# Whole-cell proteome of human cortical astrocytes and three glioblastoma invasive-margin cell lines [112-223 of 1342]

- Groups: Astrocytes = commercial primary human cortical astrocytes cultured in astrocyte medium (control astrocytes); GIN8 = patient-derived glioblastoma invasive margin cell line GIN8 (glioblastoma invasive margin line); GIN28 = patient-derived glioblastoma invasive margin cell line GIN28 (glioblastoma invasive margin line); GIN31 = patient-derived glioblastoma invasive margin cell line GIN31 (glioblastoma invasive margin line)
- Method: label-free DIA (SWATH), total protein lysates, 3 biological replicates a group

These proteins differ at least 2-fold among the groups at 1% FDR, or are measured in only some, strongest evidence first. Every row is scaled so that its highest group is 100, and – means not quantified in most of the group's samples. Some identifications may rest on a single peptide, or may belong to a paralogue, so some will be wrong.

- TM9SF3 Transmembrane 9 superfamily member 3 [Q9HD45]	Astrocytes = 100, GIN8 = 35, GIN28 = 94, GIN31 = 22
- SPTBN1 Spectrin beta chain, non-erythrocytic 1 [Q01082]	Astrocytes = 46, GIN8 = 20, GIN28 = 13, GIN31 = 100
- MCM7 DNA replication licensing factor MCM7 [P33993]	Astrocytes = 15, GIN8 = 100, GIN28 = 81, GIN31 = 52
- MMAB Corrinoid adenosyltransferase MMAB [Q96EY8]	Astrocytes = 83, GIN8 = 19, GIN28 = 100, GIN31 = 63
- IGF2BP2 Insulin-like growth factor 2 mRNA-binding protein 2 [Q9Y6M1]	Astrocytes = 100, GIN8 = 38, GIN28 = 24, GIN31 = 37
- BAIAP2 BAR/IMD domain-containing adapter protein 2 [Q9UQB8]	Astrocytes = 20, GIN8 = 60, GIN28 = 100, GIN31 = 26
- THBS1 Thrombospondin-1 [P07996]	Astrocytes = 58, GIN8 = 87, GIN28 = 22, GIN31 = 100
- PEX11B Peroxisomal membrane protein 11B [O96011]	Astrocytes = 100, GIN8 = 57, GIN28 = 17, GIN31 = 38
- DHCR7 7-dehydrocholesterol reductase [Q9UBM7]	Astrocytes = 100, GIN8 = 23, GIN28 = 57, GIN31 = 49
- P4HA1 Prolyl 4-hydroxylase subunit alpha-1 [P13674]	Astrocytes = 100, GIN8 = 28, GIN28 = 66, GIN31 = 27
- HMOX2 Heme oxygenase 2 [P30519]	Astrocytes = 100, GIN8 = 25, GIN28 = 31, GIN31 = 28
- ADNP Activity-dependent neuroprotector homeobox protein [Q9H2P0]	Astrocytes = 23, GIN8 = 87, GIN28 = 34, GIN31 = 100
- CCAR2 Cell cycle and apoptosis regulator protein 2 [Q8N163]	Astrocytes = 20, GIN8 = 63, GIN28 = 53, GIN31 = 100
- DHCR24 Delta(24)-sterol reductase [Q15392]	Astrocytes = 100, GIN8 = 60, GIN28 = 76, GIN31 = 18
- SGPL1 Sphingosine-1-phosphate lyase 1 [O95470]	Astrocytes = 100, GIN8 = 35, GIN28 = 60, GIN31 = 21
- SLC27A1 Long-chain fatty acid transport protein 1 [Q6PCB7]	Astrocytes = 100, GIN8 = 73, GIN28 = 12, GIN31 = 16
- UBXN6 UBX domain-containing protein 6 [Q9BZV1]	Astrocytes = 32, GIN8 = 20, GIN28 = 63, GIN31 = 100
- GRHPR Glyoxylate reductase/hydroxypyruvate reductase [Q9UBQ7]	Astrocytes = 100, GIN8 = 17, GIN28 = 73, GIN31 = 48
- COPS4 COP9 signalosome complex subunit 4 [Q9BT78]	Astrocytes = 10, GIN8 = 38, GIN28 = –, GIN31 = 100
- LOXL2 Lysyl oxidase homolog 2 [Q9Y4K0]	Astrocytes = 24, GIN8 = 54, GIN28 = 100, GIN31 = 15
- MRE11 Double-strand break repair protein MRE11 [P49959]	Astrocytes = 23, GIN8 = 81, GIN28 = 94, GIN31 = 100
- TNC Tenascin [P24821]	Astrocytes = 17, GIN8 = 42, GIN28 = 100, GIN31 = 14
- ORC4 Origin recognition complex subunit 4 [O43929]	Astrocytes = 17, GIN8 = 100, GIN28 = 69, GIN31 = 31
- RCC1 Regulator of chromosome condensation [P18754]	Astrocytes = 35, GIN8 = 62, GIN28 = 100, GIN31 = 25
- DAG1 Dystroglycan 1 [Q14118]	Astrocytes = 23, GIN8 = 21, GIN28 = 27, GIN31 = 100
- DECR2 Peroxisomal 2,4-dienoyl-CoA reductase [(3E)-enoyl-CoA-producing] [Q9NUI1]	Astrocytes = 100, GIN8 = 24, GIN28 = 61, GIN31 = 11
- SLC35F6 Solute carrier family 35 member F6 [Q8N357]	Astrocytes = 100, GIN8 = 31, GIN28 = 27, GIN31 = 14
- HSPB1 Heat shock protein beta-1 [P04792]	Astrocytes = 24, GIN8 = 63, GIN28 = 38, GIN31 = 100
- MCM2 DNA replication licensing factor MCM2 [P49736]	Astrocytes = 15, GIN8 = 100, GIN28 = 71, GIN31 = 45
- AHNAK2 Protein AHNAK2 [Q8IVF2]	Astrocytes = 19, GIN8 = 36, GIN28 = –, GIN31 = 100
- APOOL MICOS complex subunit MIC27 [Q6UXV4]	Astrocytes = 65, GIN8 = 23, GIN28 = 53, GIN31 = 100
- CDK1 Cyclin-dependent kinase 1 [P06493]	Astrocytes = 18, GIN8 = 100, GIN28 = 45, GIN31 = 44
- SCD5 Stearoyl-CoA desaturase 5 [Q86SK9]	Astrocytes = 100, GIN8 = 20, GIN28 = –, GIN31 = –
- CD151 CD151 antigen [P48509]	Astrocytes = 32, GIN8 = 20, GIN28 = 20, GIN31 = 100
- GNAI1 Guanine nucleotide-binding protein G(i) subunit alpha-1 [P63096]	Astrocytes = 39, GIN8 = 14, GIN28 = –, GIN31 = 100
- MCM5 DNA replication licensing factor MCM5 [P33992]	Astrocytes = 22, GIN8 = 100, GIN28 = 74, GIN31 = 56
- AXL Tyrosine-protein kinase receptor UFO [P30530]	Astrocytes = 21, GIN8 = 41, GIN28 = 34, GIN31 = 100
- HLA-A HLA class I histocompatibility antigen, A alpha chain [P04439]	Astrocytes = 23, GIN8 = 100, GIN28 = 58, GIN31 = 48
- ARSB Arylsulfatase B [P15848]	Astrocytes = 100, GIN8 = 24, GIN28 = 14, GIN31 = –
- SMC4 Structural maintenance of chromosomes protein 4 [Q9NTJ3]	Astrocytes = 25, GIN8 = 100, GIN28 = 70, GIN31 = 100
- CDC16 Cell division cycle protein 16 homolog [Q13042]	Astrocytes = 7, GIN8 = 100, GIN28 = 23, GIN31 = 27
- RAD50 DNA repair protein RAD50 [Q92878]	Astrocytes = 25, GIN8 = 78, GIN28 = 85, GIN31 = 100
- FKBP11 Peptidyl-prolyl cis-trans isomerase FKBP11 [Q9NYL4]	Astrocytes = 100, GIN8 = –, GIN28 = 54, GIN31 = 32
- MSH2 DNA mismatch repair protein Msh2 [P43246]	Astrocytes = 24, GIN8 = 100, GIN28 = 69, GIN31 = 45
- SERPINE2 Glia-derived nexin [P07093]	Astrocytes = –, GIN8 = 100, GIN28 = 19, GIN31 = 29
- CTNNB1 Catenin beta-1 [P35222]	Astrocytes = 40, GIN8 = 31, GIN28 = 24, GIN31 = 100
- COL8A1 Collagen alpha-1(VIII) chain [P27658]	Astrocytes = 100, GIN8 = 18, GIN28 = –, GIN31 = 28
- PDGFRB Platelet-derived growth factor receptor beta [P09619]	Astrocytes = 45, GIN8 = 16, GIN28 = 100, GIN31 = –
- CD63 CD63 antigen [P08962]	Astrocytes = 80, GIN8 = 50, GIN28 = 20, GIN31 = 100
- MYL9 Myosin regulatory light polypeptide 9 [P24844]	Astrocytes = 63, GIN8 = 56, GIN28 = 23, GIN31 = 100
- ME2 NAD-dependent malic enzyme, mitochondrial [P23368]	Astrocytes = 98, GIN8 = 72, GIN28 = 28, GIN31 = 100
- ACSF3 Malonate--CoA ligase ACSF3, mitochondrial [Q4G176]	Astrocytes = 100, GIN8 = 10, GIN28 = 32, GIN31 = 24
- ATP11C Phospholipid-transporting ATPase IG [Q8NB49]	Astrocytes = 61, GIN8 = 20, GIN28 = –, GIN31 = 100
- EEF1G Elongation factor 1-gamma [P26641]	Astrocytes = 25, GIN8 = 25, GIN28 = 100, GIN31 = 24
- MCM6 DNA replication licensing factor MCM6 [Q14566]	Astrocytes = 17, GIN8 = 100, GIN28 = 78, GIN31 = 43
- SRRM2 Serine/arginine repetitive matrix protein 2 [Q9UQ35]	Astrocytes = 23, GIN8 = 64, GIN28 = 29, GIN31 = 100
- PRNP Major prion protein [P04156]	Astrocytes = –, GIN8 = 19, GIN28 = 10, GIN31 = 100
- SYPL1 Synaptophysin-like protein 1 [Q16563]	Astrocytes = 30, GIN8 = 35, GIN28 = 25, GIN31 = 100
- ATP2B4 Plasma membrane calcium-transporting ATPase 4 [P23634]	Astrocytes = 35, GIN8 = 29, GIN28 = 25, GIN31 = 100
- TPP1 Tripeptidyl-peptidase 1 [O14773]	Astrocytes = 100, GIN8 = 18, GIN28 = 38, GIN31 = 39
- RAB32 Ras-related protein Rab-32 [Q13637]	Astrocytes = 51, GIN8 = 26, GIN28 = 29, GIN31 = 100
- HDGF Hepatoma-derived growth factor [P51858]	Astrocytes = 34, GIN8 = 100, GIN28 = 59, GIN31 = 24
- EPHB4 Ephrin type-B receptor 4 [P54760]	Astrocytes = –, GIN8 = –, GIN28 = 7, GIN31 = 100
- ATP2B1 Plasma membrane calcium-transporting ATPase 1 [P20020]	Astrocytes = 20, GIN8 = 45, GIN28 = 36, GIN31 = 100
- WLS Protein wntless homolog [Q5T9L3]	Astrocytes = 100, GIN8 = 19, GIN28 = 38, GIN31 = 36
- HSDL1 Inactive hydroxysteroid dehydrogenase-like protein 1 [Q3SXM5]	Astrocytes = 100, GIN8 = 24, GIN28 = 33, GIN31 = 39
- TRMU Mitochondrial tRNA-specific 2-thiouridylase 1 [O75648]	Astrocytes = 14, GIN8 = 28, GIN28 = 100, GIN31 = 78
- ICAM1 Intercellular adhesion molecule 1 [P05362]	Astrocytes = 9, GIN8 = 20, GIN28 = 11, GIN31 = 100
- H3C1/H3-3A/H3C15 Histone H3.1 [P68431]	Astrocytes = 15, GIN8 = 30, GIN28 = 60, GIN31 = 100
- TMX2 Thioredoxin-related transmembrane protein 2 [Q9Y320]	Astrocytes = 61, GIN8 = 20, GIN28 = 100, GIN31 = 79
- SPTAN1 Spectrin alpha chain, non-erythrocytic 1 [Q13813]	Astrocytes = 47, GIN8 = 21, GIN28 = 14, GIN31 = 100
- USP48 Ubiquitin carboxyl-terminal hydrolase 48 [Q86UV5]	Astrocytes = –, GIN8 = 100, GIN28 = 73, GIN31 = 21
- RHEB GTP-binding protein Rheb [Q15382]	Astrocytes = 33, GIN8 = 38, GIN28 = 23, GIN31 = 100
- SLC16A2 Monocarboxylate transporter 8 [P36021]	Astrocytes = 17, GIN8 = 100, GIN28 = –, GIN31 = 20
- NEXN Nexilin [Q0ZGT2]	Astrocytes = 55, GIN8 = 18, GIN28 = 14, GIN31 = 100
- PHGDH D-3-phosphoglycerate dehydrogenase [O43175]	Astrocytes = 34, GIN8 = 78, GIN28 = 100, GIN31 = 18
- TPBG Trophoblast glycoprotein [Q13641]	Astrocytes = 100, GIN8 = 16, GIN28 = –, GIN31 = –
- SLC67A1 Solute carrier family 67 member A1 [Q96BI1]	Astrocytes = 100, GIN8 = 32, GIN28 = –, GIN31 = 16
- SBDS Ribosome maturation protein SBDS [Q9Y3A5]	Astrocytes = 17, GIN8 = 40, GIN28 = 60, GIN31 = 100
- SLC12A4 Solute carrier family 12 member 4 [Q9UP95]	Astrocytes = 100, GIN8 = 19, GIN28 = 24, GIN31 = 42
- BAX Apoptosis regulator BAX [Q07812]	Astrocytes = 100, GIN8 = 24, GIN28 = 28, GIN31 = 32
- SEC24D Protein transport protein Sec24D [O94855]	Astrocytes = 80, GIN8 = 14, GIN28 = 100, GIN31 = 55
- MOV10 Helicase MOV-10 [Q9HCE1]	Astrocytes = 27, GIN8 = 16, GIN28 = 100, GIN31 = 11
- PDS5B Sister chromatid cohesion protein PDS5 homolog B [Q9NTI5]	Astrocytes = 27, GIN8 = 79, GIN28 = 90, GIN31 = 100
- PDIA5 Protein disulfide-isomerase A5 [Q14554]	Astrocytes = 19, GIN8 = 18, GIN28 = 100, GIN31 = 42
- CYB5A Cytochrome b5 [P00167]	Astrocytes = 81, GIN8 = 100, GIN28 = 22, GIN31 = 14
- ATAD1 Outer mitochondrial transmembrane helix translocase [Q8NBU5]	Astrocytes = 81, GIN8 = 100, GIN28 = –, GIN31 = 19
- DHRS7 Dehydrogenase/reductase SDR family member 7 [Q9Y394]	Astrocytes = 100, GIN8 = 63, GIN28 = 31, GIN31 = 56
- TBL1XR1 F-box-like/WD repeat-containing protein TBL1XR1 [Q9BZK7]	Astrocytes = 27, GIN8 = 90, GIN28 = 47, GIN31 = 100
- ZFPL1 Zinc finger protein-like 1 [O95159]	Astrocytes = 49, GIN8 = 42, GIN28 = 100, GIN31 = 23
- SLC44A2 Choline transporter-like protein 2 [Q8IWA5]	Astrocytes = 62, GIN8 = 20, GIN28 = –, GIN31 = 100
- QPCTL Glutaminyl-peptide cyclotransferase-like protein [Q9NXS2]	Astrocytes = 100, GIN8 = 17, GIN28 = 47, GIN31 = 99
- EDIL3 EGF-like repeat and discoidin I-like domain-containing protein 3 [O43854]	Astrocytes = 19, GIN8 = 49, GIN28 = 63, GIN31 = 100
- CBR1 Carbonyl reductase [NADPH] 1 [P16152]	Astrocytes = 16, GIN8 = 100, GIN28 = 56, GIN31 = 35
- CIT Citron Rho-interacting kinase [O14578]	Astrocytes = 18, GIN8 = 76, GIN28 = –, GIN31 = 100
- TMEM165 Putative divalent cation/proton antiporter TMEM165 [Q9HC07]	Astrocytes = 100, GIN8 = 31, GIN28 = 83, GIN31 = 23
- MEST Mesoderm-specific transcript homolog protein [Q5EB52]	Astrocytes = 100, GIN8 = 54, GIN28 = 91, GIN31 = 22
- EIF1AX Eukaryotic translation initiation factor 1A, X-chromosomal [P47813]	Astrocytes = 24, GIN8 = 42, GIN28 = 44, GIN31 = 100
- MKI67 Proliferation marker protein Ki-67 [P46013]	Astrocytes = 25, GIN8 = 100, GIN28 = 31, GIN31 = 52
- GGCX Vitamin K-dependent gamma-carboxylase [P38435]	Astrocytes = 63, GIN8 = 100, GIN28 = 65, GIN31 = 19
- GNAS Guanine nucleotide-binding protein G(s) subunit alpha isoforms XLas [Q5JWF2]	Astrocytes = 49, GIN8 = 34, GIN28 = 28, GIN31 = 100
- COL12A1 Collagen alpha-1(XII) chain [Q99715]	Astrocytes = 33, GIN8 = 100, GIN28 = 24, GIN31 = 45
- MAP1LC3B2/MAP1LC3B Microtubule-associated protein 1 light chain 3 beta 2 [A6NCE7]	Astrocytes = 100, GIN8 = 17, GIN28 = 37, GIN31 = 46
- PALS2 Protein PALS2 [Q9NZW5]	Astrocytes = 17, GIN8 = 29, GIN28 = 13, GIN31 = 100
- CD44 CD44 antigen [P16070]	Astrocytes = 36, GIN8 = 50, GIN28 = 27, GIN31 = 100
- S100A10 Protein S100-A10 [P60903]	Astrocytes = 59, GIN8 = 38, GIN28 = 29, GIN31 = 100
- CPNE3 Copine-3 [O75131]	Astrocytes = 100, GIN8 = 28, GIN28 = 19, GIN31 = 74
- LAMB1 Laminin subunit beta-1 [P07942]	Astrocytes = 52, GIN8 = 100, GIN28 = 27, GIN31 = 35
- TCEA1 Transcription elongation factor A protein 1 [P23193]	Astrocytes = 27, GIN8 = 77, GIN28 = 100, GIN31 = 55
- OAT Ornithine aminotransferase, mitochondrial [P04181]	Astrocytes = 48, GIN8 = 29, GIN28 = 58, GIN31 = 100
- PDAP1 28 kDa heat- and acid-stable phosphoprotein [Q13442]	Astrocytes = 23, GIN8 = 67, GIN28 = 67, GIN31 = 100
- POLRMT DNA-directed RNA polymerase, mitochondrial [O00411]	Astrocytes = 47, GIN8 = 27, GIN28 = 79, GIN31 = 100